# Proteome profiles of mouse microglia freshly isolated from brain, in primary culture, and the BV2 cell line [1-304 of 5183]

Microglia are the resident immune cells of the brain. This comparison covers three common sources: microglia isolated directly from adult mouse brain (ex vivo), primary mouse microglia grown in culture (in vitro), and BV2, an immortalized mouse microglial line made by retroviral transformation. Whole-cell lysates from each were measured so that proteins could be compared across these model systems.

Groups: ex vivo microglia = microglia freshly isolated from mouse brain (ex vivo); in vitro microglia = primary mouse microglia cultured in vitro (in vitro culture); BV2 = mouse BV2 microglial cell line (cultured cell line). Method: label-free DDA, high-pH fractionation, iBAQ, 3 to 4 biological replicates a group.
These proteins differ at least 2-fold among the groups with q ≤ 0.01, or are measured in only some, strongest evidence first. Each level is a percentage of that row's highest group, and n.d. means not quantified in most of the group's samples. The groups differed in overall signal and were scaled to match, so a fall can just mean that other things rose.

| symbol | accession | description | ex vivo microglia | in vitro microglia | BV2 |
| --- | --- | --- | --- | --- | --- |
| Ldhb | P16125 | L-lactate dehydrogenase B chain | 100 | 37 | <1 |
| Tgm2 | P21981 | Protein-glutamine gamma-glutamyltransferase 2 | 53 | 100 | <1 |
| Mrc1 | Q61830 | Macrophage mannose receptor 1 | <1 | 5 | 100 |
| Ctsk | P55097 | Cathepsin K | n.d. | <1 | 100 |
| Cybb | Q61093 | NADPH oxidase 2 | <1 | 100 | 43 |
| Igf2bp3 | Q9CPN8 | Insulin-like growth factor 2 mRNA-binding protein 3 | <1 | 4 | 100 |
| Epdr1 | Q99M71 | Mammalian ependymin-related protein 1 | 100 | 91 | <1 |
| Tbxas1 | P36423 | Thromboxane-A synthase | 73 | 100 | <1 |
| Lgals3 | P16110 | Galectin-3 | <1 | 100 | 99 |
| Arg1 | Q61176 | Arginase-1 | <1 | <1 | 100 |
| Tfrc | Q62351 | Transferrin receptor protein 1 | <1 | 3 | 100 |
| Fkbp11 | Q9D1M7 | Peptidyl-prolyl cis-trans isomerase FKBP11 | <1 | 5 | 100 |
| Lpcat2 | Q8BYI6 | Lysophosphatidylcholine acyltransferase 2 | 100 | 30 | <1 |
| Tlr3 | Q99MB1 | Toll-like receptor 3 | 100 | 78 | <1 |
| Rgs10 | Q9CQE5 | Regulator of G-protein signaling 10 | 100 | 13 | <1 |
| C1qa | P98086 | Complement C1q subcomponent subunit A | 68 | 100 | <1 |
| Hmox1 | P14901 | Heme oxygenase 1 | <1 | 100 | 29 |
| Mpeg1 | A1L314 | Macrophage-expressed gene 1 protein | 26 | 100 | <1 |
| Evl | P70429 | Ena/VASP-like protein | 66 | 100 | <1 |
| Gbp2 | Q9Z0E6 | Guanylate-binding protein 2 | 44 | 100 | <1 |
| Ifit1 | Q64282 | Antiviral innate immune response effector IFIT1 | <1 | 100 | <1 |
| F13a1 | Q8BH61 | Coagulation factor XIII A chain | 3 | 100 | <1 |
| Chil3 | O35744 | Chitinase-like protein 3 | <1 | 1 | 100 |
| Flnc | Q8VHX6 | Filamin-C | <1 | 38 | 100 |
| Igf2r | Q07113 | Cation-independent mannose-6-phosphate receptor | <1 | 23 | 100 |
| Iqgap1 | Q9JKF1 | Ras GTPase-activating-like protein IQGAP1 | 1 | 100 | 56 |
| Lyz2 | P08905 | Lysozyme C-2 | <1 | 100 | 19 |
| Il16 | O54824 | Pro-interleukin-16 | 100 | 67 | <1 |
| Gstk1 | Q9DCM2 | Glutathione S-transferase kappa 1 | 100 | 21 | <1 |
| Tmcc3 | Q8R310 | Transmembrane and coiled-coil domain protein 3 | 100 | 53 | <1 |
| Gpd1 | P13707 | Glycerol-3-phosphate dehydrogenase [NAD(+)], cytoplasmic | 100 | 25 | <1 |
| Mbp | P04370 | Myelin basic protein | 100 | <1 | n.d. |
| Plxdc2 | Q9DC11 | Plexin domain-containing protein 2 | 26 | 100 | <1 |
| Sptan1 | P16546 | Spectrin alpha chain, non-erythrocytic 1 | 100 | 95 | <1 |
| Abi3 | Q8BYZ1 | ABI gene family member 3 | 100 | 33 | 1 |
| Ckb | Q04447 | Creatine kinase B-type | 100 | 59 | 2 |
| Mecp2 | Q9Z2D6 | Methyl-CpG-binding protein 2 | 100 | 11 | 1 |
| Rif1 | Q6PR54 | Telomere-associated protein RIF1 | 87 | <1 | 100 |
| Cd36 | Q08857 | Platelet glycoprotein 4 | <1 | 100 | 28 |
| Cryl1 | Q99KP3 | Lambda-crystallin homolog | 100 | 19 | 1 |
| H1-0 | P10922 | Histone H1.0 | 100 | 14 | 1 |
| Rrm1 | P07742 | Ribonucleoside-diphosphate reductase large subunit | <1 | 4 | 100 |
| Col1a2 | Q01149 | Collagen alpha-2(I) chain | n.d. | 100 | <1 |
| Sptbn1 | Q62261 | Spectrin beta chain, non-erythrocytic 1 | 100 | 83 | <1 |
| Accs | A2AIG8 | 1-aminocyclopropane-1-carboxylate synthase-like protein 1 | 100 | 33 | <1 |
| Ass1 | P16460 | Argininosuccinate synthase | 1 | 100 | 43 |
| Clec7a | Q6QLQ4 | C-type lectin domain family 7 member A | <1 | 100 | 48 |
| Stx1a | O35526 | Syntaxin-1A | 100 | 37 | <1 |
| Ak1 | Q9R0Y5 | Adenylate kinase isoenzyme 1 | 77 | 100 | <1 |
| Lgals3bp | Q07797 | Galectin-3-binding protein | 5 | 100 | <1 |
| Tpm2 | P58774 | Tropomyosin beta chain | 91 | 100 | <1 |
| Ntpcr | Q9CQA9 | Cancer-related nucleoside-triphosphatase homolog | <1 | 23 | 100 |
| Phyhd1 | Q9DB26 | Phytanoyl-CoA dioxygenase domain-containing protein 1 | 100 | 37 | <1 |
| Cdk1 | P11440 | Cyclin-dependent kinase 1 | <1 | 8 | 100 |
| Asns | Q61024 | Asparagine synthetase [glutamine-hydrolyzing] | <1 | 17 | 100 |
| Znf22 | Q9ERU3 | Zinc finger protein 22 | 100 | 7 | 1 |
| Tnc | Q80YX1 | Tenascin | <1 | 100 | <1 |
| Csad | Q9DBE0 | Cysteine sulfinic acid decarboxylase | 100 | 46 | 1 |
| Afdn | Q9QZQ1 | Afadin | <1 | 17 | 100 |
| Rasa4 | Q6PFQ7 | Ras GTPase-activating protein 4 | 64 | 100 | 1 |
| Dab2 | P98078 | Disabled homolog 2 | 1 | 100 | 90 |
| Dpysl2 | O08553 | Dihydropyrimidinase-related protein 2 | 100 | 48 | 3 |
| Ahnak | E9Q616 | AHNAK nucleoprotein | 1 | 34 | 100 |
| Prkcb | P68404 | Protein kinase C beta type | 100 | 94 | 1 |
| Lgals1 | P16045 | Galectin-1 | 1 | 61 | 100 |
| Krt18 | P05784 | Keratin, type I cytoskeletal 18 | 38 | 100 | <1 |
| Hltf | Q6PCN7 | Helicase-like transcription factor | 100 | 7 | 1 |
| Zmynd11 | Q8R5C8 | Zinc finger MYND domain-containing protein 11 | 100 | 6 | <1 |
| Rab6b | P61294 | Ras-related protein Rab-6B | 100 | 52 | <1 |
| Slc12a2 | P55012 | Solute carrier family 12 member 2 | 100 | 80 | <1 |
| Rigi | Q6Q899 | Antiviral innate immune response receptor RIG-I | 28 | 100 | <1 |
| Vat1 | Q62465 | Synaptic vesicle membrane protein VAT-1 homolog | 3 | 100 | 100 |
| Igfbp2 | P47877 | Insulin-like growth factor-binding protein 2 | <1 | 100 | 4 |
| Glul | P15105 | Glutamine synthetase | 100 | 21 | 2 |
| Mmp12 | P34960 | Macrophage metalloelastase | n.d. | 100 | <1 |
| Slc1a2 | P43006 | Excitatory amino acid transporter 2 | 100 | <1 | n.d. |
| Xaf1 | Q5NBU8 | XIAP-associated factor 1 | 12 | 100 | <1 |
| Fth1 | P09528 | Ferritin heavy chain | 2 | 100 | 19 |
| Abca9 | Q8K449 | ATP-binding cassette sub-family A member 9 | 100 | 23 | 2 |
| Impdh1 | P50096 | Inosine-5'-monophosphate dehydrogenase 1 | <1 | 11 | 100 |
| Myof | Q69ZN7 | Myoferlin | <1 | 69 | 100 |
| Lmnb2 | P21619 | Lamin-B2 | 100 | 10 | 3 |
| Cd14 | P10810 | Monocyte differentiation antigen CD14 | <1 | 100 | <1 |
| Enpp1 | P06802 | Ectonucleotide pyrophosphatase/phosphodiesterase family member 1 | <1 | 100 | n.d. |
| Hp1bp3 | Q3TEA8 | Heterochromatin protein 1-binding protein 3 | 100 | 19 | 2 |
| H1-4 | P43274 | Histone H1.4 | 100 | 27 | 1 |
| Sp100 | O35892 | Nuclear autoantigen Sp-100 | 93 | 100 | <1 |
| Vim | P20152 | Vimentin | 3 | 100 | 86 |
| Tyms | P07607 | Thymidylate synthase | <1 | 3 | 100 |
| Hexb | P20060 | Beta-hexosaminidase subunit beta | 26 | 100 | 3 |
| Whr1 | Q9JHN8 | Winged helix repair factor 1 | 100 | 22 | <1 |
| Ly9 | Q01965 | T-lymphocyte surface antigen Ly-9 | <1 | 100 | 8 |
| Csf1r | P09581 | Macrophage colony-stimulating factor 1 receptor | 100 | 54 | 1 |
| Sh3pxd2b | A2AAY5 | SH3 and PX domain-containing protein 2B | 1 | 100 | 87 |
| Ppfibp1 | Q8C8U0 | Liprin-beta-1 | <1 | 61 | 100 |
| Nob1 | Q8BW10 | RNA-binding protein NOB1 | <1 | 18 | 100 |
| Col1a1 | P11087 | Collagen alpha-1(I) chain | <1 | 100 | 1 |
| Serpinb2 | P12388 | Plasminogen activator inhibitor 2, macrophage | n.d. | 100 | <1 |
| Oas1a | P11928 | 2'-5'-oligoadenylate synthase 1A | 2 | 100 | 17 |
| Gla | P51569 | Alpha-galactosidase A | 2 | 100 | 76 |
| Bpgm | P15327 | Bisphosphoglycerate mutase | 100 | 14 | <1 |
| Itga5 | P11688 | Integrin alpha-5 | <1 | 100 | 34 |
| Tgfbr1 | Q64729 | TGF-beta receptor type-1 | 100 | 33 | 1 |
| Iqgap2 | Q3UQ44 | Ras GTPase-activating-like protein IQGAP2 | <1 | 100 | 36 |
| Gfm2 | Q8R2Q4 | Ribosome-releasing factor 2, mitochondrial | <1 | 3 | 100 |
| Gsn | P13020 | Gelsolin | 4 | 77 | 100 |
| Sash1 | P59808 | SAM and SH3 domain-containing protein 1 | 2 | 100 | 46 |
| Acsl6 | Q91WC3 | Long-chain-fatty-acid--CoA ligase 6 | 100 | <1 | n.d. |
| Plin3 | Q9DBG5 | Perilipin-3 | 3 | 20 | 100 |
| Myh11 | O08638 | Myosin-11 | 100 | 7 | <1 |
| Rps6ka5 | Q8C050 | Ribosomal protein S6 kinase alpha-5 | 100 | 8 | 2 |
| Tbl1xr1 | Q8BHJ5 | F-box-like/WD repeat-containing protein TBL1XR1 | 100 | 12 | 1 |
| Fabp5 | Q05816 | Fatty acid-binding protein 5 | 2 | 43 | 100 |
| Niban2 | Q8R1F1 | Protein Niban 2 | 2 | 100 | 26 |
| Gbp3 | Q61107 | Guanylate-binding protein 3 | 100 | 56 | 2 |
| Steap3 | Q8CI59 | Metalloreductase STEAP3 | 1 | <1 | 100 |
| Tlr2 | Q9QUN7 | Toll-like receptor 2 | 2 | 100 | 1 |
| Fabp3 | P11404 | Fatty acid-binding protein, heart | 2 | 100 | 45 |
| Znf652 | Q5DU09 | Zinc finger protein 652 | 100 | 3 | <1 |
| Xdh | Q00519 | Xanthine dehydrogenase/oxidase | 2 | 66 | 100 |
| Smarca2 | Q6DIC0 | SWI/SNF-related matrix-associated actin-dependent regulator of chromatin subfamily A member 2 | 100 | 7 | 2 |
| Serpinb6 | Q60854 | Serpin B6 | 3 | 46 | 100 |
| Ifitm3 | Q9CQW9 | Interferon-induced transmembrane protein 3 | 1 | 100 | 47 |
| Cep135 | Q6P5D4 | Centrosomal protein of 135 kDa | 100 | 6 | 1 |
| Nckap5l | Q6GQX2 | Nck-associated protein 5-like | 23 | <1 | 100 |
| Shmt1 | P50431 | Serine hydroxymethyltransferase, cytosolic | 4 | 2 | 100 |
| Nceh1 | Q8BLF1 | Neutral cholesterol ester hydrolase 1 | 3 | 100 | 22 |
| Rap2b | P61226 | Ras-related protein Rap-2b | 2 | 100 | 32 |
| Ifi211 | P0DOV1 | Interferon-activable protein 211 | 3 | 100 | <1 |
| Baiap2 | Q8BKX1 | BAR/IMD domain-containing adapter protein 2 | 1 | 26 | 100 |
| H1-2 | P15864 | Histone H1.2 | 100 | 27 | 3 |
| Slc25a24 | Q8BMD8 | Mitochondrial adenyl nucleotide antiporter SLC25A24 | <1 | 31 | 100 |
| Znf24 | Q91VN1 | Zinc finger protein 24 | 100 | n.d. | 1 |
| Plxna1 | P70206 | Plexin-A1 | <1 | 32 | 100 |
| Flnb | Q80X90 | Filamin-B | 3 | 100 | 50 |
| Rai14 | Q9EP71 | Ankycorbin | 1 | 100 | 33 |
| Znf513 | Q6PD29 | Zinc finger protein 513 | 100 | <1 | n.d. |
| Plcb2 | A3KGF7 | 1-phosphatidylinositol 4,5-bisphosphate phosphodiesterase beta-2 | 19 | <1 | 100 |
| Ccn2 | P29268 | CCN family member 2 | n.d. | 100 | <1 |
| Slc66a3 | Q8C6U2 | Solute carrier family 66 member 3 | 1 | 78 | 100 |
| Asah1 | Q9WV54 | Acid ceramidase | 100 | 71 | 3 |
| Dhx34 | Q9DBV3 | Probable ATP-dependent RNA helicase DHX34 | 100 | 1 | 15 |
| Slc15a3 | Q8BPX9 | Solute carrier family 15 member 3 | <1 | 100 | 62 |
| Slc16a3 | P57787 | Monocarboxylate transporter 4 | <1 | 100 | n.d. |
| Dnm1 | P39053 | Dynamin-1 | 100 | n.d. | <1 |
| Gpr84 | Q8CIM5 | G-protein coupled receptor 84 | 4 | 100 | 1 |
| F3 | P20352 | Tissue factor | <1 | 100 | n.d. |
| Emb | P21995 | Embigin | <1 | 4 | 100 |
| Foxn3 | Q499D0 | Forkhead box protein N3 | 100 | 13 | <1 |
| Kctd12 | Q6WVG3 | BTB/POZ domain-containing protein KCTD12 | 100 | 42 | 3 |
| Zfhx3 | Q61329 | Zinc finger homeobox protein 3 | 100 | 2 | <1 |
| Arhgap27 | A2AB59 | Rho GTPase-activating protein 27 | 88 | 100 | 3 |
| Mgst1 | Q91VS7 | Microsomal glutathione S-transferase 1 | 2 | 61 | 100 |
| Cxxc5 | Q91WA4 | CXXC-type zinc finger protein 5 | 100 | 2 | n.d. |
| Hnrnpul1 | Q8VDM6 | Heterogeneous nuclear ribonucleoprotein U-like protein 1 | 100 | 14 | 3 |
| Ivl | P48997 | Involucrin | n.d. | 100 | <1 |
| Nr3c1 | P06537 | Glucocorticoid receptor | 100 | 12 | 3 |
| Sp110 | Q8BVK9 | Sp110 nuclear body protein | 100 | 21 | 3 |
| Tm6sf1 | P58749 | Transmembrane 6 superfamily member 1 | 100 | 36 | 2 |
| Itgav | P43406 | Integrin alpha-V | 20 | 100 | 3 |
| Mki67 | E9PVX6 | Proliferation marker protein Ki-67 | <1 | <1 | 100 |
| Tanc1 | Q0VGY8 | Protein TANC1 | <1 | 5 | 100 |
| Macroh2a2 | Q8CCK0 | Core histone macro-H2A.2 | 100 | 13 | 2 |
| Ogg1 | O08760 | N-glycosylase/DNA lyase | 100 | 2 | 1 |
| Ftl1 | P29391 | Ferritin light chain 1 | 3 | 100 | 55 |
| Oplah | Q8K010 | 5-oxoprolinase | 55 | 100 | 2 |
| Ncaph | Q8C156 | Condensin complex subunit 2 | <1 | n.d. | 100 |
| Pip4k2a | O70172 | Phosphatidylinositol 5-phosphate 4-kinase type-2 alpha | 100 | 34 | 4 |
| Bola2 | Q8BGS2 | BolA-like protein 2 | 13 | 2 | 100 |
| Sfxn5 | Q925N0 | Sideroflexin-5 | 100 | 4 | 3 |
| Ppt1 | O88531 | Palmitoyl-protein thioesterase 1 | 100 | 32 | 3 |
| Cald1 | Q8VCQ8 | Caldesmon 1 | 6 | 100 | 3 |
| Prim2 | P33610 | DNA primase large subunit | 3 | <1 | 100 |
| Epc1 | Q8C9X6 | Enhancer of polycomb homolog 1 | 100 | 5 | 1 |
| Dynll2 | Q9D0M5 | Dynein light chain 2, cytoplasmic | 100 | 2 | 35 |
| Aifm2 | Q8BUE4 | Ferroptosis suppressor protein 1 | 1 | 11 | 100 |
| Gins4 | Q99LZ3 | DNA replication complex GINS protein SLD5 | 1 | n.d. | 100 |
| H2bc26 | Q8CGP0 | Histone H2B type 3-B | 100 | 23 | 1 |
| Evi2b | Q8VD58 | Protein EVI2B | 2 | 100 | 36 |
| Rab11fip5 | Q8R361 | Rab11 family-interacting protein 5 | 3 | 100 | 9 |
| Crtap | Q9CYD3 | Cartilage-associated protein | 2 | 100 | 68 |
| Kmt2b | O08550 | Histone-lysine N-methyltransferase 2B | 100 | <1 | 7 |
| Senp7 | Q8BUH8 | Sentrin-specific protease 7 | 100 | 2 | 3 |
| Xpc | P51612 | DNA repair protein complementing XP-C cells homolog | 100 | 3 | 1 |
| Inf2 | Q0GNC1 | Inverted formin-2 | 2 | 100 | 66 |
| Mcts2 | Q9CQ21 | Malignant T-cell-amplified sequence 2 | n.d. | 1 | 100 |
| Slc9a9 | Q8BZ00 | Sodium/hydrogen exchanger 9 | 100 | 59 | 2 |
| Fancg | Q9EQR6 | Fanconi anemia group G protein homolog | n.d. | 100 | <1 |
| Spata13 | Q5DU57 | Spermatogenesis-associated protein 13 | 59 | 100 | 2 |
| Ikzf1 | Q03267 | DNA-binding protein Ikaros | 100 | 6 | 2 |
| Ifit2 | Q64112 | Interferon-induced protein with tetratricopeptide repeats 2 | 2 | 100 | n.d. |
| Mef2a | Q60929 | Myocyte-specific enhancer factor 2A | 100 | 18 | 4 |
| Creg1 | O88668 | Protein CREG1 | 1 | 100 | 11 |
| Rnaseh2a | Q9CWY8 | Ribonuclease H2 subunit A | 56 | 3 | 100 |
| Idua | P48441 | Alpha-L-iduronidase | 2 | 100 | 9 |
| Nrp1 | P97333 | Neuropilin-1 | 3 | 100 | 33 |
| Bst2 | Q8R2Q8 | Bone marrow stromal antigen 2 | 2 | 100 | 27 |
| Odf2 | A3KGV1 | Outer dense fiber protein 2 | 100 | 5 | 2 |
| Slc6a11 | P31650 | Sodium- and chloride-dependent GABA transporter 3 | 100 | 4 | 5 |
| Speg | Q62407 | Striated muscle-specific serine/threonine-protein kinase | 1 | 5 | 100 |
| S1pr1 | O08530 | Sphingosine 1-phosphate receptor 1 | 3 | 100 | 1 |
| Galnt4 | O08832 | Polypeptide N-acetylgalactosaminyltransferase 4 | 100 | 13 | 1 |
| Pgpep1 | Q9ESW8 | Pyroglutamyl-peptidase 1 | <1 | 28 | 100 |
| Igf2 | P09535 | Insulin-like growth factor 2 | 1 | 100 | 10 |
| Tpm4 | Q6IRU2 | Tropomyosin alpha-4 chain | 4 | 100 | 16 |
| Cd63 | P41731 | CD63 antigen | <1 | 100 | 32 |
| Calm3/Calm2/Calm1 | P0DP28 | Calmodulin-3 | 26 | 2 | 100 |
| Ctnnb1 | Q02248 | Catenin beta-1 | 31 | 100 | 3 |
| Prxl2b | Q9DB60 | Prostamide/prostaglandin F synthase | 100 | 96 | 2 |
| Ncor1 | Q60974 | Nuclear receptor corepressor 1 | 100 | 2 | 7 |
| Ptgs1 | P22437 | Prostaglandin G/H synthase 1 | 100 | 36 | 5 |
| Cst3 | P21460 | Cystatin-C | 100 | 7 | 3 |
| Slc4a1 | P04919 | Band 3 anion transport protein | 100 | 1 | n.d. |
| H1-3 | P43277 | Histone H1.3 | 100 | 50 | 2 |
| Map4 | P27546 | Microtubule-associated protein 4 | 100 | 33 | 5 |
| Tnks1bp1 | P58871 | 182 kDa tankyrase-1-binding protein | 19 | 100 | 2 |
| Anxa2 | P07356 | Annexin A2 | 2 | 100 | 98 |
| Elmo1 | Q8BPU7 | Engulfment and cell motility protein 1 | 100 | 48 | 5 |
| Prim1 | P20664 | DNA primase small subunit | 1 | n.d. | 100 |
| Tigar | Q8BZA9 | Fructose-2,6-bisphosphatase TIGAR | 3 | 25 | 100 |
| Cenpv | Q9CXS4 | Centromere protein V | 100 | 14 | 4 |
| Msto1 | Q2YDW2 | Protein misato homolog 1 | 3 | 7 | 100 |
| Pcnt | P48725 | Pericentrin | 100 | 7 | 3 |
| Zfx | P17012 | Zinc finger X-chromosomal protein | 100 | 3 | 6 |
| Ago1 | Q8CJG1 | Protein argonaute-1 | 100 | 55 | 3 |
| Fdps | Q920E5 | Farnesyl pyrophosphate synthase | 3 | 35 | 100 |
| Ncapg | E9PWG6 | Non-SMC condensin I complex, subunit G | n.d. | <1 | 100 |
| Bltp3b | A2RSJ4 | Bridge-like lipid transfer protein family member 3B | 2 | 100 | 49 |
| Khdrbs3 | Q9R226 | KH domain-containing, RNA-binding, signal transduction-associated protein 3 | 100 | 2 | n.d. |
| Clcn5 | Q9WVD4 | H(+)/Cl(-) exchange transporter 5 | 2 | 28 | 100 |
| Ly86 | O88188 | Lymphocyte antigen 86 | 33 | 100 | 1 |
| Dohh | Q99LN9 | Deoxyhypusine hydroxylase | n.d. | 2 | 100 |
| Psmg4 | P0C7N9 | Proteasome assembly chaperone 4 | 1 | 2 | 100 |
| Lin54 | Q571G4 | Protein lin-54 homolog | 100 | 2 | 19 |
| Creb1 | Q01147 | Cyclic AMP-responsive element-binding protein 1 | 100 | 14 | 4 |
| Stat2 | Q9WVL2 | Signal transducer and activator of transcription 2 | 3 | 100 | 5 |
| Tuba4a | P68368 | Tubulin alpha-4A chain | 28 | 100 | 3 |
| Tmem119 | Q8R138 | Transmembrane protein 119 | 100 | 2 | n.d. |
| Usp35 | M0QWN7 | Ubiquitin carboxyl-terminal hydrolase | 100 | 93 | 2 |
| Ddx59 | Q9DBN9 | Probable ATP-dependent RNA helicase DDX59 | 100 | 2 | 12 |
| Smc4 | Q8CG47 | Structural maintenance of chromosomes protein 4 | 3 | 1 | 100 |
| Ogdhl | B2RXT3 | 2-oxoglutarate dehydrogenase-like, mitochondrial | 11 | 2 | 100 |
| Mthfd2l | D3YZG8 | Bifunctional methylenetetrahydrofolate dehydrogenase/cyclohydrolase 2, mitochondrial | <1 | 100 | <1 |
| Syne1 | Q6ZWR6 | Nesprin-1 | 17 | 1 | 100 |
| Pfn2 | Q9JJV2 | Profilin-2 | 78 | 100 | <1 |
| Prr12 | E9PYL2 | Proline-rich protein 12 | 100 | 7 | 3 |
| Nacc2 | Q9DCM7 | Nucleus accumbens-associated protein 2 | 100 | 10 | 2 |
| Cdk18 | Q04899 | Cyclin-dependent kinase 18 | <1 | 17 | 100 |
| Tgfb1i1 | Q62219 | Transforming growth factor beta-1-induced transcript 1 protein | 10 | 100 | 2 |
| Cd84 | Q18PI6 | SLAM family member 5 | 5 | 100 | 24 |
| Fn1 | P11276 | Fibronectin | 4 | 100 | 4 |
| Shtn1 | Q8K2Q9 | Shootin-1 | <1 | 26 | 100 |
| Psmg3 | Q9CZH3 | Proteasome assembly chaperone 3 | 3 | 14 | 100 |
| Eps8 | Q08509 | Epidermal growth factor receptor kinase substrate 8 | 6 | 2 | 100 |
| Itga6 | Q61739 | Integrin alpha-6 | 40 | 100 | 5 |
| Cluh | Q5SW19 | Clustered mitochondria protein homolog | 5 | 10 | 100 |
| Luzp1 | Q8R4U7 | Leucine zipper protein 1 | 2 | 100 | 25 |
| Gfm1 | Q8K0D5 | Elongation factor G, mitochondrial | 4 | 13 | 100 |
| Sun2 | Q8BJS4 | SUN domain-containing protein 2 | 100 | 14 | 4 |
| Parp4 | E9PYK3 | Protein mono-ADP-ribosyltransferase PARP4 | 2 | 100 | 78 |
| Jade2 | Q6ZQF7 | E3 ubiquitin-protein ligase Jade-2 | 100 | 2 | <1 |
| Bicra | F8VPZ9 | BRD4-interacting chromatin-remodeling complex-associated protein | 100 | 4 | 1 |
| Mcm2 | P97310 | DNA replication licensing factor MCM2 | 5 | 4 | 100 |
| Itm2b | O89051 | Integral membrane protein 2B | 89 | 100 | 6 |
| Irf8 | P23611 | Interferon regulatory factor 8 | 100 | 21 | 4 |
| Mvp | Q9EQK5 | Major vault protein | 6 | 100 | 51 |
| Ifi30 | Q9ESY9 | Gamma-interferon-inducible lysosomal thiol reductase | 1 | 6 | 100 |
| Nrxn1 | Q9CS84 | Neurexin-1 | 2 | 100 | <1 |
| Stx3 | Q64704 | Syntaxin-3 | <1 | 34 | 100 |
| Lrrk1 | Q3UHC2 | Leucine-rich repeat serine/threonine-protein kinase 1 | 93 | 100 | 2 |
| Top2a | Q01320 | DNA topoisomerase 2-alpha | 1 | 1 | 100 |
| Diaph1 | O08808 | Protein diaphanous homolog 1 | 3 | 100 | 72 |
| Nr2c2 | P49117 | Nuclear receptor subfamily 2 group C member 2 | 100 | 4 | 5 |
| Lox | P28301 | Protein-lysine 6-oxidase | n.d. | 100 | <1 |
| Cpe | Q00493 | Carboxypeptidase E | 100 | n.d. | 3 |
| Epb41l3 | Q9WV92 | Band 4.1-like protein 3 | 35 | 100 | 3 |
| Pcif1 | P59114 | mRNA (2'-O-methyladenosine-N(6)-)-methyltransferase | 100 | 13 | 4 |
| Cd180 | Q62192 | CD180 antigen | 23 | 100 | 4 |
| Cenpc | P49452 | Centromere protein C | 100 | 2 | 5 |
| Ankrd28 | Q505D1 | Serine/threonine-protein phosphatase 6 regulatory ankyrin repeat subunit A | 1 | 27 | 100 |
| Rsf1 | E9PWW9 | Remodeling and spacing factor 1 | 100 | 8 | 4 |
| Mbnl1 | Q9JKP5 | Muscleblind-like protein 1 | 100 | 34 | 4 |
| Cdk2ap1/Cdk2ap2 | O35207 | Cyclin-dependent kinase 2-associated protein 1 | 100 | 4 | 31 |
| Fabp4 | P04117 | Fatty acid-binding protein, adipocyte | n.d. | 4 | 100 |
| Mlh1 | Q9JK91 | DNA mismatch repair protein Mlh1 | 57 | 2 | 100 |
| Zfp646 | Q6NV66 | Zinc finger protein 646 | 100 | n.d. | 2 |
| Lmnb1 | P14733 | Lamin-B1 | 100 | 20 | 6 |
| Haao | Q78JT3 | 3-hydroxyanthranilate 3,4-dioxygenase | 100 | 10 | 3 |
| Zfc3h1 | B2RT41 | Zinc finger, C3H1-type containing | 100 | 2 | 14 |
| Engase | Q8BX80 | Cytosolic endo-beta-N-acetylglucosaminidase | 100 | 41 | 6 |
| Ctcf | Q61164 | Transcriptional repressor CTCF | 100 | 2 | 7 |
| Aif1 | O70200 | Allograft inflammatory factor 1 | 76 | 100 | 6 |
| Cyth1 | Q9QX11 | Cytohesin-1 | 2 | 100 | 24 |
| Sap30l | Q5SQF8 | Histone deacetylase complex subunit SAP30L | 100 | 2 | n.d. |
| Tmem63a | Q91YT8 | Mechanosensitive cation channel TMEM63A | 69 | 100 | 4 |
| Cdk14 | O35495 | Cyclin-dependent kinase 14 | 2 | 100 | 24 |
| Atp11a | P98197 | Phospholipid-transporting ATPase IH | 2 | 100 | 34 |
| Q80X32 | Q80X32 | UPF0461 protein C5orf24 homolog | 100 | 5 | 3 |
| Echdc2 | Q3TLP5 | Enoyl-CoA hydratase domain-containing protein 2, mitochondrial | 1 | n.d. | 100 |
| Abhd12 | Q99LR1 | Lysophosphatidylserine lipase ABHD12 | 83 | 100 | 7 |
| Eef2k | O08796 | Eukaryotic elongation factor 2 kinase | 100 | 11 | 2 |
| Bacc1 | Q9DCT6 | BPTF-associated chromatin complex component 1 | 100 | 8 | 5 |
| Limd1 | Q9QXD8 | LIM domain-containing protein 1 | 2 | 58 | 100 |
| Nectin2 | P32507 | Nectin-2 | 1 | 100 | 40 |

Cultured primary microglia stand out with higher NADPH oxidase 2 (Cybb), heme oxygenase 1, lysozyme, IFIT1 and guanylate-binding protein 2, fitting an inflammatory and interferon-like state induced by culture. BV2 cells carry arginase-1, chitinase-like protein 3, the mannose receptor and transferrin receptor, markers more typical of alternatively activated or proliferating macrophage-like cells than of brain microglia, while RGS10, TLR3 and LPCAT2 are highest ex vivo. Microglia isolated from brain often bring along myelin and other debris from neighbouring cells, so some proteins peaking ex vivo may not come from microglia themselves.